Phosphoproteome of human cardiac organoids treated with myosin inhibitors or nifedipine

Cardiac organoids grown from human pluripotent stem cells were exposed to the vehicle DMSO or to one of three drugs that reduce contraction. Mavacamten and aficamten (here coded AZ3) are small molecules that inhibit cardiac myosin ATPase and so weaken force generation directly. Nifedipine blocks L-type calcium channels, reducing the calcium influx that triggers contraction. Phosphopeptides were enriched from organoid lysates and quantified without labels to show which phosphorylation sites respond to loss of contraction.

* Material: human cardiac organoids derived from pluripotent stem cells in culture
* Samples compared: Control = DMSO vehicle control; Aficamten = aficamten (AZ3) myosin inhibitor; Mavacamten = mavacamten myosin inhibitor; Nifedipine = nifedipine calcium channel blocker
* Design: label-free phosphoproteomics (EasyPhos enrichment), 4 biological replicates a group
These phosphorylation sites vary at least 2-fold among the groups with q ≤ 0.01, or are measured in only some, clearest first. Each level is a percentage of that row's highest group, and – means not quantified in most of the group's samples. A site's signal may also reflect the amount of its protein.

| Symbol | Site | Protein id | Protein | Control | Aficamten | Mavacamten | Nifedipine |
| --- | --- | --- | --- | --- | --- | --- | --- |
| SRRM1 | S414 | Q8IYB3 | Serine/arginine repetitive matrix protein 1 | 1 | 97 | 100 | 98 |
| SRRM1 | S740 | Q8IYB3 | Serine/arginine repetitive matrix protein 1 | 1 | 16 | 100 | 98 |
| HNRNPC | S299 | P07910 | Heterogeneous nuclear ribonucleoproteins C1/C2 | <1 | 39 | 100 | 91 |
| CTR9 | S970 | Q6PD62 | RNA polymerase-associated protein CTR9 homolog | 1 | 35 | 100 | 93 |
| MCMBP | S154 | Q9BTE3 | Mini-chromosome maintenance complex-binding protein | 1 | 70 | 93 | 100 |
| NUCKS1 | S79 | Q9H1E3 | Nuclear ubiquitous casein and cyclin-dependent kinase substrate 1 | 3 | 30 | 100 | 60 |
| U2AF2 | S2 | P26368 | Splicing factor U2AF 65 kDa subunit | 100 | 43 | 4 | 21 |
| DNAJC17 | S112 | Q9NVM6 | DnaJ homolog subfamily C member 17 | 2 | – | 100 | 80 |
| NUCKS1 | S75 | Q9H1E3 | Nuclear ubiquitous casein and cyclin-dependent kinase substrate 1 | 4 | 30 | 100 | 60 |
| SMARCC1 | S310 | Q92922 | SWI/SNF complex subunit SMARCC1 | 4 | 94 | 100 | 100 |
| ILF3 | S382 | Q12906 | Interleukin enhancer-binding factor 3 | 5 | 6 | 100 | 85 |
| LMOD2 | T59 | Q6P5Q4 | Leiomodin-2 | 100 | 81 | 12 | 7 |
| SYNE2 | S6361 | Q8WXH0 | Nesprin-2 | – | 6 | 100 | 83 |
| CDC42BPB | S1690 | Q9Y5S2 | Serine/threonine-protein kinase MRCK beta | 3 | 84 | 100 | 87 |
| ACIN1 | S388 | Q9UKV3 | Apoptotic chromatin condensation inducer in the nucleus | 4 | – | 96 | 100 |
| THRAP3 | S575 | Q9Y2W1 | Thyroid hormone receptor-associated protein 3 | 33 | 4 | 100 | 51 |
| MAP1B | S1016 | P46821 | Microtubule-associated protein 1B | 13 | 96 | 100 | 95 |
| PPP1R7 | S27 | Q15435 | Protein phosphatase 1 regulatory subunit 7 | – | 8 | 92 | 100 |
| TOP2A | S1106 | P11388 | DNA topoisomerase 2-alpha | 5 | 11 | 100 | 94 |
| SRRM1 | S562 | Q8IYB3 | Serine/arginine repetitive matrix protein 1 | 6 | 10 | 100 | 71 |
| ING5 | S118 | Q8WYH8 | Inhibitor of growth protein 5 | – | 8 | 100 | 66 |
| SAFB | S384 | Q15424 | Scaffold attachment factor B1 | 24 | 76 | 100 | 98 |
| HSP90AB1 | S226 | P08238 | Heat shock protein HSP 90-beta | 94 | 100 | 9 | 25 |
| NELFE | S115 | P18615 | Negative elongation factor E | 52 | 15 | 100 | 53 |
| CTTN | T399 | Q14247 | Src substrate cortactin | 100 | 13 | – | 77 |
| PCM1 | S93 | Q15154 | Pericentriolar material 1 protein | 100 | 19 | 59 | 23 |
| NSFL1C | S114 | Q9UNZ2 | NSFL1 cofactor p47 | 52 | 19 | 100 | 74 |
| SIPA1L1 | S1170 | O43166 | Signal-induced proliferation-associated 1-like protein 1 | 100 | 16 | 85 | 43 |
| UFL1 | S458 | O94874 | E3 UFM1-protein ligase 1 | 15 | 21 | 100 | 73 |
| SRRM1 | S402 | Q8IYB3 | Serine/arginine repetitive matrix protein 1 | – | 33 | 100 | 82 |
| ABCF1 | S166 | Q8NE71 | ATP-binding cassette sub-family F member 1 | 81 | 49 | 100 | 20 |
| CTDP1 | S740 | Q9Y5B0 | RNA polymerase II subunit A C-terminal domain phosphatase | 56 | 26 | 100 | 85 |
| SRSF7 | S227 | Q16629 | Serine/arginine-rich splicing factor 7 | 23 | 64 | 79 | 100 |
| SORBS2 | S302 | O94875 | Sorbin and SH3 domain-containing protein 2 | 100 | 29 | 24 | 23 |
| NES | S965 | P48681 | Nestin | 25 | 40 | 75 | 100 |
| HNRNPUL2 | S185 | Q1KMD3 | Heterogeneous nuclear ribonucleoprotein U-like protein 2 | 38 | 55 | 100 | 83 |
| AKAP12 | S1587 | Q02952 | A-kinase anchor protein 12 | 31 | 63 | 100 | 91 |
| DSP | S2209 | P15924 | Desmoplakin | 99 | 100 | 84 | 35 |
| ALPK3 | S1663 | Q96L96 | Alpha-protein kinase 3 | 54 | 67 | 42 | 100 |
| TTN | Y7892 | Q8WZ42 | Titin | 100 | 30 | 87 | 88 |
| EIF4B | S497 | P23588 | Eukaryotic translation initiation factor 4B | 82 | 97 | 100 | 46 |
| EIF4B | S498 | P23588 | Eukaryotic translation initiation factor 4B | 49 | 40 | 56 | 100 |
| MEF2A | S235 | Q02078 | Myocyte-specific enhancer factor 2A | 55 | 70 | 50 | 100 |
| LRWD1 | S212 | Q9UFC0 | Leucine-rich repeat and WD repeat-containing protein 1 | – | 39 | 100 | 88 |
| XIRP1 | S1669 | Q702N8 | Xin actin-binding repeat-containing protein 1 | 64 | 59 | 43 | 100 |
| WBP4 | S277 | O75554 | WW domain-binding protein 4 | 100 | 69 | 82 | 39 |
| PNN | S66 | Q9H307 | Pinin | 93 | 41 | 100 | 67 |
| TPM1 | S87 | P09493 | Tropomyosin alpha-1 chain | 100 | 41 | 66 | 92 |
| AIFM1 | S268 | O95831 | Apoptosis-inducing factor 1, mitochondrial | 89 | 100 | 48 | 85 |
| AHNAK | S5448 | Q09666 | Neuroblast differentiation-associated protein AHNAK | 100 | 75 | 50 | 56 |
| RCHY1 | S257 | Q96PM5 | RING finger and CHY zinc finger domain-containing protein 1 | 65 | 44 | 100 | 98 |
| SNTA1 | S200 | Q13424 | Alpha-1-syntrophin | 100 | 50 | 62 | 49 |

Many of the varying sites are on RNA-processing and splicing proteins (SRRM1, HNRNPC, ACIN1, THRAP3) or on proliferation-linked proteins such as TOP2A S1106 and NUCKS1. Most of these sites are highest with mavacamten and nifedipine and lowest in controls, while the AZ3 group often sits closer to control. The sarcomeric LMOD2 T59 site shows the reverse pattern, and since these phosphosite intensities are not corrected for protein amount, some shifts may reflect protein amount rather than phosphorylation.